== Phosphorylation sites in mouse embryonic stem cells stimulated with Fgf4 with or without MEK inhibition (rows 1–137 of 824) ==

Mouse embryonic stem cells were pretreated for 30 minutes with vehicle or the MEK inhibitor PD0325901, then given a 5-minute pulse of Fgf4 or left unstimulated. Fgf4 signals through FGF receptors to the Ras–Raf–MEK–Erk cascade. MEK phosphorylates Erk1 and Erk2 on the threonine and tyrosine of their activation loop, so blocking MEK should prevent Fgf4-driven Erk activity. Phosphopeptides were enriched from whole-cell digests and quantified across all four conditions.

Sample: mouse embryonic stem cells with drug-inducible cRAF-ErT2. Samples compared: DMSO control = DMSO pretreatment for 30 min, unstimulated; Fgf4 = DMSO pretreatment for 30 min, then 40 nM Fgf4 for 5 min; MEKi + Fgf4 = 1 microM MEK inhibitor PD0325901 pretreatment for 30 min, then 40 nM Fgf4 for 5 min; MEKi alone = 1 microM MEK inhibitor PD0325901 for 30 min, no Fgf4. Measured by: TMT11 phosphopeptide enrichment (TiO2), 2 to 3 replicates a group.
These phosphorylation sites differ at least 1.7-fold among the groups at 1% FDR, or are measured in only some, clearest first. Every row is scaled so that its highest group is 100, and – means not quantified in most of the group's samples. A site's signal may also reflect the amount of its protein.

Ahnak S5630 (AHNAK nucleoprotein) [E9Q616]; DMSO control = 32, Fgf4 = 100, MEKi + Fgf4 = 3, MEKi alone = 6
Ulk1 S614 (Serine/threonine-protein kinase ULK1) [O70405]; DMSO control = 39, Fgf4 = 100, MEKi + Fgf4 = 17, MEKi alone = 18
Eef2 T57 (Elongation factor 2) [P58252]; DMSO control = 100, Fgf4 = 14, MEKi + Fgf4 = 11, MEKi alone = 14
Tmod3 S71 (Tropomodulin-3) [Q9JHJ0]; DMSO control = 32, Fgf4 = 100, MEKi + Fgf4 = 9, MEKi alone = 11
Tnfrsf21 S541 (Tumor necrosis factor receptor superfamily member 21) [Q9EPU5]; DMSO control = 61, Fgf4 = 100, MEKi + Fgf4 = 20, MEKi alone = 22
Washc2 S832 (WASH complex subunit 2) [Q6PGL7]; DMSO control = 34, Fgf4 = 100, MEKi + Fgf4 = 16, MEKi alone = 16
U2surp S951 (U2 snRNP-associated SURP motif-containing protein) [Q6NV83]; DMSO control = 5, Fgf4 = 22, MEKi + Fgf4 = 100, MEKi alone = 52
Map4k4 S701 (Mitogen-activated protein kinase kinase kinase kinase 4) [P97820]; DMSO control = 7, Fgf4 = 15, MEKi + Fgf4 = 100, MEKi alone = 34
Cep170 S378 (Centrosomal protein of 170 kDa) [Q6A065]; DMSO control = 8, Fgf4 = 34, MEKi + Fgf4 = 100, MEKi alone = 71
H3-3A/H3-5/H3C1/… S11 (Histone H3.3) [P84243]; DMSO control = 10, Fgf4 = 28, MEKi + Fgf4 = 100, MEKi alone = 65
MAPK1 Y187 (Mitogen-activated protein kinase 1) [P28482]; DMSO control = 30, Fgf4 = 100, MEKi + Fgf4 = 23, MEKi alone = 23
Erf S21 (ETS domain-containing transcription factor ERF) [P70459]; DMSO control = 100, Fgf4 = 89, MEKi + Fgf4 = 25, MEKi alone = 31
Gigyf1 S235 (GRB10-interacting GYF protein 1) [Q99MR1]; DMSO control = 41, Fgf4 = 100, MEKi + Fgf4 = 25, MEKi alone = 25
MAPK3 T198 (Mitogen-activated protein kinase 3) [P27361]; DMSO control = 39, Fgf4 = 100, MEKi + Fgf4 = 32, MEKi alone = 33
Ntmt2 Y195 (N-terminal Xaa-Pro-Lys N-methyltransferase 2) [B2RXM4]; DMSO control = 100, Fgf4 = 29, MEKi + Fgf4 = 24, MEKi alone = 19
Ulk1 S622 (Serine/threonine-protein kinase ULK1) [O70405]; DMSO control = 51, Fgf4 = 100, MEKi + Fgf4 = 33, MEKi alone = 33
MAPK1 T185 (Mitogen-activated protein kinase 1) [P28482]; DMSO control = 35, Fgf4 = 100, MEKi + Fgf4 = 29, MEKi alone = 30
Gtse1 S476 (G2 and S phase-expressed protein 1) [Q8R080]; DMSO control = 36, Fgf4 = 100, MEKi + Fgf4 = 20, MEKi alone = 23
Zranb2 Y183 (Zinc finger Ran-binding domain-containing protein 2) [Q9R020]; DMSO control = 14, Fgf4 = 47, MEKi + Fgf4 = 100, MEKi alone = 73
Pla2r1 S565 and/or S568 (Secretory phospholipase A2 receptor) [Q62028]; DMSO control = 14, Fgf4 = 59, MEKi + Fgf4 = 100, MEKi alone = 86
Top2a S28 (DNA topoisomerase 2-alpha) [Q01320]; DMSO control = 15, Fgf4 = 52, MEKi + Fgf4 = 100, MEKi alone = 65
Pbdc1 S184 (Protein PBDC1) [Q9D0B6]; DMSO control = 15, Fgf4 = 48, MEKi + Fgf4 = 100, MEKi alone = 70
Hmga1 S99 (High mobility group protein HMG-I/HMG-Y) [P17095]; DMSO control = 18, Fgf4 = 41, MEKi + Fgf4 = 100, MEKi alone = 63
Bod1l S1071 (Biorientation of chromosomes in cell division protein 1-like 1) [E9Q6J5]; DMSO control = 53, Fgf4 = 100, MEKi + Fgf4 = 32, MEKi alone = 22
Srrm2 S1064 (Serine/arginine repetitive matrix protein 2) [Q8BTI8]; DMSO control = 14, Fgf4 = 28, MEKi + Fgf4 = 100, MEKi alone = 47
Anln S318 (Anillin) [Q8K298]; DMSO control = 19, Fgf4 = 34, MEKi + Fgf4 = 100, MEKi alone = 63
Atrx S828 and/or S829 (Transcriptional regulator ATRX) [Q61687]; DMSO control = 16, Fgf4 = 52, MEKi + Fgf4 = 100, MEKi alone = 79
Znf638 S381 (Zinc finger protein 638) [Q61464]; DMSO control = 47, Fgf4 = 100, MEKi + Fgf4 = 26, MEKi alone = 26
Zc3h18 S518 (Zinc finger CCCH domain-containing protein 18) [Q0P678]; DMSO control = 100, Fgf4 = 34, MEKi + Fgf4 = 16, MEKi alone = 19
Tcof1 T1223 (Treacle protein) [O08784]; DMSO control = 21, Fgf4 = 37, MEKi + Fgf4 = 100, MEKi alone = 75
Nudc S136 (Nuclear migration protein nudC) [O35685]; DMSO control = 17, Fgf4 = 60, MEKi + Fgf4 = 100, MEKi alone = 57
Ddi2 S194 (Protein DDI1 homolog 2) [A2ADY9]; DMSO control = 54, Fgf4 = 100, MEKi + Fgf4 = 27, MEKi alone = 29
Ell S310 (RNA polymerase II elongation factor ELL) [O08856]; DMSO control = 19, Fgf4 = 46, MEKi + Fgf4 = 100, MEKi alone = 85
Phf3 S660 (PHD finger protein 3) [B2RQG2]; DMSO control = 86, Fgf4 = 100, MEKi + Fgf4 = 24, MEKi alone = 21
Rif1 T1044 (Telomere-associated protein RIF1) [Q6PR54]; DMSO control = 36, Fgf4 = 62, MEKi + Fgf4 = 100, MEKi alone = 20
Ivns1abp T330 (Influenza virus NS1A-binding protein homolog) [Q920Q8]; DMSO control = 77, Fgf4 = 100, MEKi + Fgf4 = 27, MEKi alone = 34
Hmga1 S103 (High mobility group protein HMG-I/HMG-Y) [P17095]; DMSO control = 20, Fgf4 = 36, MEKi + Fgf4 = 100, MEKi alone = 55
MAPK3 Y204 (Mitogen-activated protein kinase 3) [P27361]; DMSO control = 41, Fgf4 = 100, MEKi + Fgf4 = 30, MEKi alone = 31
Reps1 S708 (RalBP1-associated Eps domain-containing protein 1) [O54916]; DMSO control = 59, Fgf4 = 100, MEKi + Fgf4 = 34, MEKi alone = 35
Jam2 S280 (Junctional adhesion molecule B) [Q9JI59]; DMSO control = 17, Fgf4 = 32, MEKi + Fgf4 = 100, MEKi alone = 51
Uba1 S13 (Ubiquitin-like modifier-activating enzyme 1) [Q02053]; DMSO control = 100, Fgf4 = 46, MEKi + Fgf4 = 17, MEKi alone = 31
MECP2 S216 (Methyl-CpG-binding protein 2) [P51608]; DMSO control = 20, Fgf4 = 54, MEKi + Fgf4 = 100, MEKi alone = 91
Lig3 S919 (DNA ligase 3) [P97386]; DMSO control = 16, Fgf4 = 25, MEKi + Fgf4 = 100, MEKi alone = 55
Hmga1 S102 (High mobility group protein HMG-I/HMG-Y) [P17095]; DMSO control = 20, Fgf4 = 36, MEKi + Fgf4 = 100, MEKi alone = 56
Cul4b Y470 (Cullin-4B) [A2A432]; DMSO control = 100, Fgf4 = 42, MEKi + Fgf4 = 19, MEKi alone = 31
Cic S1184 (Protein capicua homolog) [Q924A2]; DMSO control = 35, Fgf4 = 100, MEKi + Fgf4 = 27, MEKi alone = 29
Gtse1 S257 (G2 and S phase-expressed protein 1) [Q8R080]; DMSO control = 37, Fgf4 = 100, MEKi + Fgf4 = 27, MEKi alone = 27
Gabpa S303 (GA-binding protein alpha chain) [Q00422]; DMSO control = 53, Fgf4 = 100, MEKi + Fgf4 = 45, MEKi alone = 29
Rai14 T297 (Ankycorbin) [Q9EP71]; DMSO control = 63, Fgf4 = 100, MEKi + Fgf4 = 33, MEKi alone = 35
Ppp1r12a S509 (Protein phosphatase 1 regulatory subunit 12A) [Q9DBR7]; DMSO control = 43, Fgf4 = 100, MEKi + Fgf4 = 31, MEKi alone = 32
Srrm1 S539 (Serine/arginine repetitive matrix protein 1) [Q52KI8]; DMSO control = 17, Fgf4 = 46, MEKi + Fgf4 = 100, MEKi alone = 49
Snrnp48 S204 (U11/U12 small nuclear ribonucleoprotein 48 kDa protein) [Q9D361]; DMSO control = 24, Fgf4 = 45, MEKi + Fgf4 = 100, MEKi alone = 74
Raf1 S43 (RAF proto-oncogene serine/threonine-protein kinase) [Q99N57]; DMSO control = 25, Fgf4 = 60, MEKi + Fgf4 = 100, MEKi alone = 54
Wdhd1 S1077 (WD repeat and HMG-box DNA-binding protein 1) [P59328]; DMSO control = 48, Fgf4 = 100, MEKi + Fgf4 = 40, MEKi alone = 32
Zmym2 S144 (Zinc finger MYM-type protein 2) [Q9CU65]; DMSO control = 55, Fgf4 = 100, MEKi + Fgf4 = 33, MEKi alone = 38
Znf638 S1959 (Zinc finger protein 638) [Q61464]; DMSO control = 18, Fgf4 = 52, MEKi + Fgf4 = 100, MEKi alone = 77
Ubtf T388 (Nucleolar transcription factor 1) [P25976]; DMSO control = 19, Fgf4 = 59, MEKi + Fgf4 = 98, MEKi alone = 100
Mapk8ip1 Y152 (C-Jun-amino-terminal kinase-interacting protein 1) [Q9WVI9]; DMSO control = 100, Fgf4 = 40, MEKi + Fgf4 = 27, MEKi alone = 35
Sltm S374 (SAFB-like transcription modulator) [Q8CH25]; DMSO control = 20, Fgf4 = 46, MEKi + Fgf4 = 100, MEKi alone = 67
Epb41l2 S38 (Band 4.1-like protein 2) [O70318]; DMSO control = 24, Fgf4 = 49, MEKi + Fgf4 = 100, MEKi alone = 59
Wnk1/Wnk2/Wnk3 S326 (Serine/threonine-protein kinase WNK1) [P83741]; DMSO control = 100, Fgf4 = 79, MEKi + Fgf4 = 26, MEKi alone = 39
Rif1 S1407 (Telomere-associated protein RIF1) [Q6PR54]; DMSO control = 60, Fgf4 = 100, MEKi + Fgf4 = 36, MEKi alone = 31
Prpf38b T476 (Pre-mRNA-splicing factor 38B) [Q80SY5]; DMSO control = 24, Fgf4 = 47, MEKi + Fgf4 = 100, MEKi alone = 63
Gtf3c3 S42 (General transcription factor IIIC, polypeptide 3) [Q3TMP1]; DMSO control = 21, Fgf4 = 37, MEKi + Fgf4 = 100, MEKi alone = 51
Eef2 T59 (Elongation factor 2) [P58252]; DMSO control = 100, Fgf4 = 32, MEKi + Fgf4 = 32, MEKi alone = 38
Rif1 S1387 (Telomere-associated protein RIF1) [Q6PR54]; DMSO control = 48, Fgf4 = 74, MEKi + Fgf4 = 100, MEKi alone = 26
Macf1 S1367 (Microtubule-actin cross-linking factor 1, isoforms 1/2/3/4) [Q9QXZ0]; DMSO control = 26, Fgf4 = 49, MEKi + Fgf4 = 100, MEKi alone = 76
Cenpf S2907 (Centromere protein F) [E9Q3P4]; DMSO control = 26, Fgf4 = 49, MEKi + Fgf4 = 100, MEKi alone = 71
ATRX S1434 (Transcriptional regulator ATRX) [P46100]; DMSO control = 27, Fgf4 = 45, MEKi + Fgf4 = 100, MEKi alone = 61
Sos1 S1118 and/or S1127 (Son of sevenless homolog 1) [Q62245]; DMSO control = 38, Fgf4 = 100, MEKi + Fgf4 = 87, MEKi alone = 37
Nelfa T277 (Negative elongation factor A) [Q8BG30]; DMSO control = 100, Fgf4 = 70, MEKi + Fgf4 = 25, MEKi alone = 28
Mdc1 S157 (Mediator of DNA damage checkpoint protein 1) [Q5PSV9]; DMSO control = 54, Fgf4 = 100, MEKi + Fgf4 = 39, MEKi alone = 36
Zc3h11a S289 (Zinc finger CCCH domain-containing protein 11A) [Q6NZF1]; DMSO control = 55, Fgf4 = 100, MEKi + Fgf4 = 41, MEKi alone = 36
MAPK3 T202 (Mitogen-activated protein kinase 3) [P27361]; DMSO control = 51, Fgf4 = 100, MEKi + Fgf4 = 38, MEKi alone = 47
Pnn S450 (Pinin) [O35691]; DMSO control = 26, Fgf4 = 43, MEKi + Fgf4 = 100, MEKi alone = 64
Akap12 S270 (A-kinase anchor protein 12) [Q9WTQ5]; DMSO control = 64, Fgf4 = 100, MEKi + Fgf4 = 35, MEKi alone = 41
Ppp1r12a S507 (Protein phosphatase 1 regulatory subunit 12A) [Q9DBR7]; DMSO control = 49, Fgf4 = 100, MEKi + Fgf4 = 33, MEKi alone = 36
Safb S579 (Scaffold attachment factor B1) [D3YXK2]; DMSO control = 23, Fgf4 = 53, MEKi + Fgf4 = 100, MEKi alone = 68
Kdm5a S223 (Lysine-specific demethylase 5A) [Q3UXZ9]; DMSO control = 78, Fgf4 = 100, MEKi + Fgf4 = 35, MEKi alone = 37
Tars1 S8 (Threonine--tRNA ligase 1, cytoplasmic) [Q9D0R2]; DMSO control = 22, Fgf4 = 63, MEKi + Fgf4 = 100, MEKi alone = 87
Ahnak S136 (AHNAK nucleoprotein) [E9Q616]; DMSO control = 56, Fgf4 = 100, MEKi + Fgf4 = 44, MEKi alone = 44
Prrc2c S1236 (Protein PRRC2C) [Q3TLH4]; DMSO control = 28, Fgf4 = 57, MEKi + Fgf4 = 100, MEKi alone = 73
Gigyf1 S157 (GRB10-interacting GYF protein 1) [Q99MR1]; DMSO control = 65, Fgf4 = 100, MEKi + Fgf4 = 52, MEKi alone = 39
Safb S577 (Scaffold attachment factor B1) [D3YXK2]; DMSO control = 24, Fgf4 = 54, MEKi + Fgf4 = 100, MEKi alone = 68
Abcf1 S225 (ATP-binding cassette sub-family F member 1) [Q6P542]; DMSO control = 27, Fgf4 = 41, MEKi + Fgf4 = 100, MEKi alone = 48
Pabir2 T112 (PABIR family member 2) [Q6NZE7]; DMSO control = 100, Fgf4 = 50, MEKi + Fgf4 = 34, MEKi alone = 41
Igf2r S2471 (Cation-independent mannose-6-phosphate receptor) [Q07113]; DMSO control = 55, Fgf4 = 100, MEKi + Fgf4 = 37, MEKi alone = 50
Anxa3 Y60 and/or Y64 (Annexin A3) [O35639]; DMSO control = 100, Fgf4 = 62, MEKi + Fgf4 = 29, MEKi alone = 24
Tacc2 S519 (Transforming acidic coiled-coil-containing protein 2) [Q9JJG0]; DMSO control = 54, Fgf4 = 100, MEKi + Fgf4 = 39, MEKi alone = 40
Ercc6 S428 and/or S429 (DNA excision repair protein ERCC-6) [F8VPZ5]; DMSO control = 26, Fgf4 = 54, MEKi + Fgf4 = 100, MEKi alone = 65
Trim24 T1044 (Transcription intermediary factor 1-alpha) [Q64127]; DMSO control = 53, Fgf4 = 100, MEKi + Fgf4 = 36, MEKi alone = 36
Pbrm1 S14 (Protein polybromo-1) [Q8BSQ9]; DMSO control = 28, Fgf4 = 68, MEKi + Fgf4 = 95, MEKi alone = 100
Rps6kb2 T420 (Ribosomal protein S6 kinase beta-2) [Q9Z1M4]; DMSO control = 54, Fgf4 = 100, MEKi + Fgf4 = 38, MEKi alone = 33
Raf1 S29 (RAF proto-oncogene serine/threonine-protein kinase) [Q99N57]; DMSO control = 55, Fgf4 = 100, MEKi + Fgf4 = 43, MEKi alone = 43
Cic S2284 (Protein capicua homolog) [Q924A2]; DMSO control = 82, Fgf4 = 100, MEKi + Fgf4 = 39, MEKi alone = 41
Cnpy3 T190 (Protein canopy homolog 3) [Q9DAU1]; DMSO control = 100, Fgf4 = 51, MEKi + Fgf4 = 45, MEKi alone = 33
Tcea3 T125 (Transcription elongation factor A protein 3) [P23881]; DMSO control = 59, Fgf4 = 100, MEKi + Fgf4 = 37, MEKi alone = 31
Thrap3 S315 (Thyroid hormone receptor-associated protein 3) [Q569Z6]; DMSO control = 100, Fgf4 = 46, MEKi + Fgf4 = 26, MEKi alone = 35
Tpd52 S170 (Tumor protein D52) [Q62393]; DMSO control = 36, Fgf4 = 100, MEKi + Fgf4 = 47, MEKi alone = 45
Net1 S78 (Neuroepithelial cell-transforming gene 1 protein) [Q9Z206]; DMSO control = 100, Fgf4 = 63, MEKi + Fgf4 = 28, MEKi alone = 52
Bclaf1 T403 (Bcl-2-associated transcription factor 1) [Q8K019]; DMSO control = 29, Fgf4 = 56, MEKi + Fgf4 = 100, MEKi alone = 62
Tanc1 S1500 (Protein TANC1) [Q0VGY8]; DMSO control = 52, Fgf4 = 25, MEKi + Fgf4 = 64, MEKi alone = 100
Ahnak S5636 (AHNAK nucleoprotein) [E9Q616]; DMSO control = 77, Fgf4 = 40, MEKi + Fgf4 = 92, MEKi alone = 100
Marf1 S65 (Meiosis regulator and mRNA stability factor 1) [Q8BJ34]; DMSO control = 50, Fgf4 = 100, MEKi + Fgf4 = 33, MEKi alone = 37
Ryr1/Ryr2/Ryr3 S159 (Ryanodine receptor 1) [E9PZQ0]; DMSO control = 100, Fgf4 = 43, MEKi + Fgf4 = 36, MEKi alone = 29
Akap8 S453 (A-kinase anchor protein 8) [Q9DBR0]; DMSO control = 100, Fgf4 = 53, MEKi + Fgf4 = 28, MEKi alone = 37
Hells S498 (Lymphocyte-specific helicase) [Q60848]; DMSO control = 100, Fgf4 = 52, MEKi + Fgf4 = 34, MEKi alone = 42
Clk3 S135 (Dual specificity protein kinase CLK3) [O35492]; DMSO control = 100, Fgf4 = 46, MEKi + Fgf4 = 25, MEKi alone = 41
Dcaf5 S675 (DDB1- and CUL4-associated factor 5) [Q80T85]; DMSO control = 100, Fgf4 = 51, MEKi + Fgf4 = 28, MEKi alone = 44
Clk3 S132 (Dual specificity protein kinase CLK3) [O35492]; DMSO control = 100, Fgf4 = 46, MEKi + Fgf4 = 26, MEKi alone = 41
Pnn S440 (Pinin) [O35691]; DMSO control = 31, Fgf4 = 65, MEKi + Fgf4 = 100, MEKi alone = 83
Erf S185 (ETS domain-containing transcription factor ERF) [P70459]; DMSO control = 72, Fgf4 = 100, MEKi + Fgf4 = 44, MEKi alone = 43
Arid5b S768 (AT-rich interactive domain-containing protein 5B) [Q8BM75]; DMSO control = 100, Fgf4 = 66, MEKi + Fgf4 = 36, MEKi alone = 44
Ankrd11 S505 (Ankyrin repeat domain-containing protein 11) [E9Q4F7]; DMSO control = 100, Fgf4 = 37, MEKi + Fgf4 = 26, MEKi alone = 31
Tmem230 T25 (Transmembrane protein 230) [Q8CIB6]; DMSO control = 65, Fgf4 = 100, MEKi + Fgf4 = 38, MEKi alone = 36
Rfc1 S281 (Replication factor C subunit 1) [P35601]; DMSO control = 31, Fgf4 = 51, MEKi + Fgf4 = 100, MEKi alone = 63
Pdlim1 S213 (PDZ and LIM domain protein 1) [O70400]; DMSO control = 100, Fgf4 = 59, MEKi + Fgf4 = 33, MEKi alone = 46
Tacc2 S514 (Transforming acidic coiled-coil-containing protein 2) [Q9JJG0]; DMSO control = 57, Fgf4 = 100, MEKi + Fgf4 = 42, MEKi alone = 44
Pnn S442 (Pinin) [O35691]; DMSO control = 31, Fgf4 = 45, MEKi + Fgf4 = 100, MEKi alone = 66
Znf326 T272 (DBIRD complex subunit ZNF326) [O88291]; DMSO control = 27, Fgf4 = 76, MEKi + Fgf4 = 100, MEKi alone = 97
Gtse1 S311 (G2 and S phase-expressed protein 1) [Q8R080]; DMSO control = 42, Fgf4 = 100, MEKi + Fgf4 = 48, MEKi alone = 41
Cd2bp2 S59 (CD2 antigen cytoplasmic tail-binding protein 2) [Q9CWK3]; DMSO control = 100, Fgf4 = 50, MEKi + Fgf4 = 28, MEKi alone = 38
Ncapg T1003 (Non-SMC condensin I complex, subunit G) [E9PWG6]; DMSO control = 29, Fgf4 = 36, MEKi + Fgf4 = 100, MEKi alone = 55
Mtcl1 S748 (Microtubule cross-linking factor 1) [Q3UHU5]; DMSO control = 100, Fgf4 = 45, MEKi + Fgf4 = 27, MEKi alone = 32
Atf7ip S516 (Activating transcription factor 7-interacting protein 1) [Q7TT18]; DMSO control = 29, Fgf4 = 70, MEKi + Fgf4 = 99, MEKi alone = 100
Ncbp1 S22 (Nuclear cap-binding protein subunit 1) [Q3UYV9]; DMSO control = 100, Fgf4 = 88, MEKi + Fgf4 = 39, MEKi alone = 45
Bclaf1 T190 (Bcl-2-associated transcription factor 1) [Q8K019]; DMSO control = 31, Fgf4 = 82, MEKi + Fgf4 = 100, MEKi alone = 89
Tars1 S10 (Threonine--tRNA ligase 1, cytoplasmic) [Q9D0R2]; DMSO control = 31, Fgf4 = 54, MEKi + Fgf4 = 100, MEKi alone = 70
Znf318 S580 (Zinc finger protein 318) [Q99PP2]; DMSO control = 30, Fgf4 = 56, MEKi + Fgf4 = 100, MEKi alone = 70
Iws1 S289 (Protein IWS1 homolog) [Q8C1D8]; DMSO control = 100, Fgf4 = 48, MEKi + Fgf4 = 31, MEKi alone = 46
Clk3 S133 (Dual specificity protein kinase CLK3) [O35492]; DMSO control = 100, Fgf4 = 48, MEKi + Fgf4 = 31, MEKi alone = 42
Bod1l S896 (Biorientation of chromosomes in cell division protein 1-like 1) [E9Q6J5]; DMSO control = 40, Fgf4 = 100, MEKi + Fgf4 = 72, MEKi alone = 59
Hmga1 S9 (High mobility group protein HMG-I/HMG-Y) [P17095]; DMSO control = 32, Fgf4 = 60, MEKi + Fgf4 = 100, MEKi alone = 86
Tonsl S873 (Tonsoku-like protein) [Q6NZL6]; DMSO control = 68, Fgf4 = 100, MEKi + Fgf4 = 43, MEKi alone = 47
Dnmt1 S958 (DNA (cytosine-5)-methyltransferase 1) [P13864]; DMSO control = 26, Fgf4 = 29, MEKi + Fgf4 = 100, MEKi alone = 70
Kmt2b S1101 (Histone-lysine N-methyltransferase 2B) [O08550]; DMSO control = 26, Fgf4 = 70, MEKi + Fgf4 = 96, MEKi alone = 100
Phf14 S828 (PHD finger protein 14) [Q9D4H9]; DMSO control = 81, Fgf4 = 100, MEKi + Fgf4 = 47, MEKi alone = 46

The activation-loop sites of Erk2 (MAPK1 T185 and Y187) and Erk1 (MAPK3 T198) peak with Fgf4 alone and fall back to unstimulated levels when MEK is inhibited, as expected. Several sites, including Ulk1 S614 and S622, follow the same pattern. A separate set of sites typical of mitotic kinases (histone H3, Top2a, Hmga1, anillin) is higher in both MEK-inhibited groups, which may partly reflect differences in cell-cycle state between cultures rather than direct Erk targets.